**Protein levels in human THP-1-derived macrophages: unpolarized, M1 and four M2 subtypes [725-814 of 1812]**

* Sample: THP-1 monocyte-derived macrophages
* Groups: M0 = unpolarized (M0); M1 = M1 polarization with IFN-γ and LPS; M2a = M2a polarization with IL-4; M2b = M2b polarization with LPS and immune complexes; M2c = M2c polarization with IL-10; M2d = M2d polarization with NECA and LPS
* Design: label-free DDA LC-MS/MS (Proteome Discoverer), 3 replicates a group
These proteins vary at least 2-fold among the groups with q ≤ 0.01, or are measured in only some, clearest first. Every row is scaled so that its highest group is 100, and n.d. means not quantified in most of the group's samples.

{"gene": "LCP1", "protein_name": "Plastin-2", "M0": 46, "M1": 76, "M2a": 100, "M2b": 76, "M2c": 86, "M2d": 74}
{"gene": "KIAA1143", "protein_name": "Uncharacterized protein KIAA1143", "M0": 100, "M1": "n.d.", "M2a": "n.d.", "M2b": 14, "M2c": 36, "M2d": 13}
{"gene": "UBR1", "protein_name": "E3 ubiquitin-protein ligase UBR1", "M0": 100, "M1": 46, "M2a": 39, "M2b": "n.d.", "M2c": 46, "M2d": 12}
{"gene": "TFB2M", "protein_name": "Dimethyladenosine transferase 2, mitochondrial", "M0": 100, "M1": 22, "M2a": 90, "M2b": 59, "M2c": 68, "M2d": 52}
{"gene": "NCAPH", "protein_name": "Condensin complex subunit 2", "M0": 100, "M1": 33, "M2a": 8, "M2b": 22, "M2c": 30, "M2d": 9}
{"gene": "SDHB", "protein_name": "Succinate dehydrogenase [ubiquinone] iron-sulfur subunit, mitochondrial", "M0": 100, "M1": 28, "M2a": 46, "M2b": 31, "M2c": 55, "M2d": 41}
{"gene": "RNASE2", "protein_name": "Non-secretory ribonuclease", "M0": 100, "M1": 20, "M2a": 71, "M2b": 62, "M2c": 80, "M2d": 57}
{"gene": "PXN", "protein_name": "Paxillin", "M0": 29, "M1": 30, "M2a": 73, "M2b": 69, "M2c": 100, "M2d": 55}
{"gene": "ARMT1", "protein_name": "Damage-control phosphatase ARMT1", "M0": 30, "M1": 81, "M2a": 65, "M2b": 89, "M2c": 92, "M2d": 100}
{"gene": "KDM1A", "protein_name": "Lysine-specific histone demethylase 1A", "M0": 100, "M1": 16, "M2a": 41, "M2b": 22, "M2c": 35, "M2d": 23}
{"gene": "DECR1", "protein_name": "2,4-dienoyl-CoA reductase [(3E)-enoyl-CoA-producing], mitochondrial", "M0": 81, "M1": 60, "M2a": 100, "M2b": 46, "M2c": 81, "M2d": 49}
{"gene": "RAP1A", "protein_name": "Ras-related protein Rap-1A", "M0": 53, "M1": 51, "M2a": 100, "M2b": 55, "M2c": 78, "M2d": 39}
{"gene": "TRABD", "protein_name": "TraB domain-containing protein", "M0": 82, "M1": 22, "M2a": 100, "M2b": 32, "M2c": 31, "M2d": 19}
{"gene": "TMEM184C", "protein_name": "Transmembrane protein 184C", "M0": "n.d.", "M1": 10, "M2a": 46, "M2b": 34, "M2c": 100, "M2d": 50}
{"gene": "EGLN1", "protein_name": "Egl nine homolog 1", "M0": 100, "M1": 88, "M2a": 72, "M2b": 9, "M2c": 49, "M2d": 14}
{"gene": "RPF2", "protein_name": "Ribosome production factor 2 homolog", "M0": 100, "M1": 43, "M2a": 58, "M2b": 34, "M2c": 42, "M2d": 30}
{"gene": "H1-0", "protein_name": "Histone H1.0", "M0": 42, "M1": 100, "M2a": 66, "M2b": 73, "M2c": 72, "M2d": 77}
{"gene": "YRDC", "protein_name": "Threonylcarbamoyl-AMP synthase", "M0": 18, "M1": 26, "M2a": 40, "M2b": 100, "M2c": 27, "M2d": 100}
{"gene": "S100A16", "protein_name": "Protein S100-A16", "M0": "n.d.", "M1": "n.d.", "M2a": 100, "M2b": 10, "M2c": 15, "M2d": "n.d."}
{"gene": "CTSZ", "protein_name": "Cathepsin Z", "M0": 60, "M1": 25, "M2a": 39, "M2b": 100, "M2c": 65, "M2d": 69}
{"gene": "ZC3HAV1", "protein_name": "Zinc finger CCCH-type antiviral protein 1", "M0": 31, "M1": 100, "M2a": 51, "M2b": 31, "M2c": 34, "M2d": 50}
{"gene": "TGFBRAP1", "protein_name": "Transforming growth factor-beta receptor-associated protein 1", "M0": 16, "M1": 70, "M2a": 67, "M2b": 64, "M2c": 92, "M2d": 100}
{"gene": "MSRA", "protein_name": "Mitochondrial peptide methionine sulfoxide reductase", "M0": 52, "M1": 29, "M2a": 67, "M2b": 37, "M2c": 100, "M2d": 33}
{"gene": "KDELR1", "protein_name": "ER lumen protein-retaining receptor 1", "M0": 24, "M1": 74, "M2a": 29, "M2b": 71, "M2c": 100, "M2d": 84}
{"gene": "ADGRE2", "protein_name": "Adhesion G protein-coupled receptor E2", "M0": 48, "M1": 19, "M2a": 48, "M2b": 88, "M2c": 48, "M2d": 100}
{"gene": "SLC11A2", "protein_name": "Natural resistance-associated macrophage protein 2", "M0": 20, "M1": 86, "M2a": 24, "M2b": 100, "M2c": 22, "M2d": 89}
{"gene": "GNAI2", "protein_name": "Guanine nucleotide-binding protein G(i) subunit alpha-2", "M0": 45, "M1": 97, "M2a": 71, "M2b": 100, "M2c": 55, "M2d": 87}
{"gene": "TAPBP", "protein_name": "Tapasin", "M0": 40, "M1": 100, "M2a": 21, "M2b": 19, "M2c": 21, "M2d": 19}
{"gene": "NFKB1", "protein_name": "Nuclear factor NF-kappa-B p105 subunit", "M0": 32, "M1": 100, "M2a": 39, "M2b": 93, "M2c": 45, "M2d": 95}
{"gene": "RABGGTA", "protein_name": "Geranylgeranyl transferase type-2 subunit alpha", "M0": 38, "M1": 88, "M2a": 100, "M2b": 84, "M2c": 75, "M2d": 92}
{"gene": "RPS7", "protein_name": "Small ribosomal subunit protein eS7", "M0": 51, "M1": 49, "M2a": 100, "M2b": 61, "M2c": 41, "M2d": 86}
{"gene": "SDHD", "protein_name": "Succinate dehydrogenase [ubiquinone] cytochrome b small subunit, mitochondrial", "M0": 67, "M1": 100, "M2a": 19, "M2b": 27, "M2c": 51, "M2d": 24}
{"gene": "CORO2B", "protein_name": "Coronin-2B", "M0": 16, "M1": 21, "M2a": 100, "M2b": 9, "M2c": 20, "M2d": 15}
{"gene": "PFKP", "protein_name": "ATP-dependent 6-phosphofructokinase, platelet type", "M0": 44, "M1": 61, "M2a": 100, "M2b": 41, "M2c": 49, "M2d": 48}
{"gene": "RNASEH2C", "protein_name": "Ribonuclease H2 subunit C", "M0": 100, "M1": 42, "M2a": 33, "M2b": 30, "M2c": 28, "M2d": 30}
{"gene": "TGFBI", "protein_name": "Transforming growth factor-beta-induced protein ig-h3", "M0": 12, "M1": 6, "M2a": 28, "M2b": 12, "M2c": 100, "M2d": 25}
{"gene": "HTRA2", "protein_name": "Serine protease HTRA2, mitochondrial", "M0": 22, "M1": 24, "M2a": 24, "M2b": 86, "M2c": 100, "M2d": 90}
{"gene": "MRPS25", "protein_name": "Small ribosomal subunit protein mS25", "M0": 100, "M1": 15, "M2a": 15, "M2b": 20, "M2c": 18, "M2d": 23}
{"gene": "MSH6", "protein_name": "DNA mismatch repair protein Msh6", "M0": 100, "M1": 7, "M2a": 16, "M2b": "n.d.", "M2c": 27, "M2d": 26}
{"gene": "ARID1B", "protein_name": "AT-rich interactive domain-containing protein 1B", "M0": 17, "M1": "n.d.", "M2a": 13, "M2b": 53, "M2c": 100, "M2d": 90}
{"gene": "SLC37A2", "protein_name": "Glucose-6-phosphate exchanger SLC37A2", "M0": 28, "M1": 8, "M2a": 100, "M2b": 17, "M2c": 48, "M2d": 21}
{"gene": "DR1", "protein_name": "Protein Dr1", "M0": 44, "M1": 46, "M2a": 100, "M2b": 28, "M2c": 63, "M2d": 44}
{"gene": "TYROBP", "protein_name": "TYRO protein tyrosine kinase-binding protein", "M0": 37, "M1": 41, "M2a": 62, "M2b": 51, "M2c": 100, "M2d": 68}
{"gene": "GNPTG", "protein_name": "N-acetylglucosamine-1-phosphotransferase subunit gamma", "M0": "n.d.", "M1": 6, "M2a": 80, "M2b": 34, "M2c": 100, "M2d": 33}
{"gene": "PPT1", "protein_name": "Palmitoyl-protein thioesterase 1", "M0": 100, "M1": 41, "M2a": 83, "M2b": 86, "M2c": 52, "M2d": 55}
{"gene": "KEAP1", "protein_name": "Kelch-like ECH-associated protein 1", "M0": 20, "M1": 8, "M2a": 33, "M2b": 100, "M2c": 27, "M2d": 75}
{"gene": "CAMK1", "protein_name": "Calcium/calmodulin-dependent protein kinase type 1", "M0": 57, "M1": 31, "M2a": 100, "M2b": 67, "M2c": 86, "M2d": 31}
{"gene": "FCGRT", "protein_name": "IgG receptor FcRn large subunit p51", "M0": 84, "M1": 16, "M2a": 48, "M2b": 43, "M2c": 100, "M2d": 46}
{"gene": "GCLM", "protein_name": "Glutamate--cysteine ligase regulatory subunit", "M0": 64, "M1": 100, "M2a": 35, "M2b": 94, "M2c": 31, "M2d": 79}
{"gene": "PRPS1", "protein_name": "Ribose-phosphate pyrophosphokinase 1", "M0": 60, "M1": 54, "M2a": 100, "M2b": 34, "M2c": 69, "M2d": 43}
{"gene": "RAB43", "protein_name": "Ras-related protein Rab-43", "M0": 23, "M1": 100, "M2a": 9, "M2b": 40, "M2c": 31, "M2d": 23}
{"gene": "STOM", "protein_name": "Stomatin", "M0": 42, "M1": 38, "M2a": 95, "M2b": 53, "M2c": 100, "M2d": 56}
{"gene": "RBM47", "protein_name": "RNA-binding protein 47", "M0": 23, "M1": 100, "M2a": 29, "M2b": 65, "M2c": 38, "M2d": 56}
{"gene": "RNASET2", "protein_name": "Ribonuclease T2", "M0": 100, "M1": 37, "M2a": 56, "M2b": 58, "M2c": 65, "M2d": 67}
{"gene": "MTG1", "protein_name": "Mitochondrial ribosome-associated GTPase 1", "M0": 100, "M1": 49, "M2a": "n.d.", "M2b": 47, "M2c": 19, "M2d": 32}
{"gene": "AMPD2", "protein_name": "AMP deaminase 2", "M0": 36, "M1": 25, "M2a": 99, "M2b": 100, "M2c": 51, "M2d": 94}
{"gene": "ENY2", "protein_name": "Transcription and mRNA export factor ENY2", "M0": 100, "M1": 39, "M2a": 25, "M2b": 57, "M2c": 37, "M2d": 39}
{"gene": "HBS1L", "protein_name": "HBS1-like protein", "M0": 100, "M1": 27, "M2a": 66, "M2b": 67, "M2c": 78, "M2d": 86}
{"gene": "ASAH1", "protein_name": "Acid ceramidase", "M0": 100, "M1": 34, "M2a": 57, "M2b": 76, "M2c": 68, "M2d": 47}
{"gene": "DCK", "protein_name": "Deoxycytidine kinase", "M0": 100, "M1": 73, "M2a": 36, "M2b": 26, "M2c": 15, "M2d": 19}
{"gene": "HYCC1", "protein_name": "Hyccin", "M0": 8, "M1": "n.d.", "M2a": "n.d.", "M2b": "n.d.", "M2c": "n.d.", "M2d": 100}
{"gene": "TSC2", "protein_name": "Tuberin", "M0": 11, "M1": "n.d.", "M2a": 35, "M2b": 100, "M2c": "n.d.", "M2d": 37}
{"gene": "RAB13", "protein_name": "Ras-related protein Rab-13", "M0": 36, "M1": 68, "M2a": 78, "M2b": 100, "M2c": 81, "M2d": 91}
{"gene": "NDUFA8", "protein_name": "NADH dehydrogenase [ubiquinone] 1 alpha subcomplex subunit 8", "M0": 100, "M1": 26, "M2a": 47, "M2b": 39, "M2c": 42, "M2d": 41}
{"gene": "SLC1A3", "protein_name": "Excitatory amino acid transporter 1", "M0": 7, "M1": 41, "M2a": 32, "M2b": 100, "M2c": 59, "M2d": 84}
{"gene": "CDC20", "protein_name": "Cell division cycle protein 20 homolog", "M0": 36, "M1": "n.d.", "M2a": 100, "M2b": "n.d.", "M2c": 70, "M2d": 9}
{"gene": "CASP4", "protein_name": "Caspase-4", "M0": 24, "M1": 100, "M2a": 24, "M2b": 46, "M2c": 28, "M2d": 36}
{"gene": "IVD", "protein_name": "Isovaleryl-CoA dehydrogenase, mitochondrial", "M0": 28, "M1": 14, "M2a": 100, "M2b": 14, "M2c": 21, "M2d": 16}
{"gene": "CRABP1", "protein_name": "Cellular retinoic acid-binding protein 1", "M0": 41, "M1": 43, "M2a": 100, "M2b": 31, "M2c": 29, "M2d": 36}
{"gene": "TMEM128", "protein_name": "Transmembrane protein 128", "M0": 100, "M1": 11, "M2a": 34, "M2b": 64, "M2c": 14, "M2d": 30}
{"gene": "RCL1", "protein_name": "RNA 3'-terminal phosphate cyclase-like protein", "M0": 100, "M1": "n.d.", "M2a": 47, "M2b": "n.d.", "M2c": 17, "M2d": 13}
{"gene": "P3H1", "protein_name": "Prolyl 3-hydroxylase 1", "M0": 100, "M1": 40, "M2a": 61, "M2b": 39, "M2c": 88, "M2d": 38}
{"gene": "LRCH1", "protein_name": "Leucine-rich repeat and calponin homology domain-containing protein 1", "M0": 30, "M1": 100, "M2a": 26, "M2b": 87, "M2c": 46, "M2d": 91}
{"gene": "BTAF1", "protein_name": "TATA-binding protein-associated factor 172", "M0": 100, "M1": 37, "M2a": 30, "M2b": 36, "M2c": 19, "M2d": 29}
{"gene": "ABCF2", "protein_name": "ATP-binding cassette sub-family F member 2", "M0": 99, "M1": 36, "M2a": 97, "M2b": 100, "M2c": 93, "M2d": 73}
{"gene": "SMN1", "protein_name": "Survival motor neuron protein", "M0": 70, "M1": 23, "M2a": 67, "M2b": 100, "M2c": 60, "M2d": 78}
{"gene": "PARP9", "protein_name": "Protein mono-ADP-ribosyltransferase PARP9", "M0": 24, "M1": 100, "M2a": 26, "M2b": 30, "M2c": 30, "M2d": 30}
{"gene": "TP53I3", "protein_name": "Quinone oxidoreductase PIG3", "M0": 100, "M1": 29, "M2a": 30, "M2b": 14, "M2c": 42, "M2d": 30}
{"gene": "GLIPR2", "protein_name": "Golgi-associated plant pathogenesis-related protein 1", "M0": 79, "M1": 87, "M2a": 95, "M2b": 31, "M2c": 100, "M2d": 26}
{"gene": "PPAN", "protein_name": "Suppressor of SWI4 1 homolog", "M0": 100, "M1": 25, "M2a": 87, "M2b": 50, "M2c": 60, "M2d": 25}
{"gene": "PTPN1", "protein_name": "Tyrosine-protein phosphatase non-receptor type 1", "M0": 34, "M1": 73, "M2a": 51, "M2b": 100, "M2c": 60, "M2d": 95}
{"gene": "MCRIP1", "protein_name": "Mapk-regulated corepressor-interacting protein 1", "M0": 24, "M1": 29, "M2a": 91, "M2b": 35, "M2c": 77, "M2d": 100}
{"gene": "SLC4A7", "protein_name": "Sodium bicarbonate cotransporter 3", "M0": 27, "M1": 20, "M2a": 88, "M2b": 82, "M2c": 100, "M2d": 74}
{"gene": "VPS18", "protein_name": "Vacuolar protein sorting-associated protein 18 homolog", "M0": 31, "M1": 81, "M2a": 100, "M2b": 74, "M2c": 75, "M2d": 52}
{"gene": "DCAF8", "protein_name": "DDB1- and CUL4-associated factor 8", "M0": 100, "M1": 17, "M2a": 67, "M2b": 57, "M2c": 90, "M2d": 56}
{"gene": "G6PD", "protein_name": "Glucose-6-phosphate 1-dehydrogenase", "M0": 45, "M1": 72, "M2a": 93, "M2b": 100, "M2c": 73, "M2d": 89}
{"gene": "DENND4C", "protein_name": "DENN domain-containing protein 4C", "M0": 8, "M1": 39, "M2a": 58, "M2b": "n.d.", "M2c": 100, "M2d": "n.d."}
{"gene": "ACOX1", "protein_name": "Peroxisomal acyl-coenzyme A oxidase 1", "M0": 32, "M1": 54, "M2a": 74, "M2b": 100, "M2c": 62, "M2d": 84}
{"gene": "PARVA", "protein_name": "Alpha-parvin", "M0": 14, "M1": 17, "M2a": 25, "M2b": 66, "M2c": 78, "M2d": 100}
{"gene": "ZFP36L2", "protein_name": "mRNA decay activator protein ZFP36L2", "M0": 100, "M1": 34, "M2a": "n.d.", "M2b": "n.d.", "M2c": 10, "M2d": "n.d."}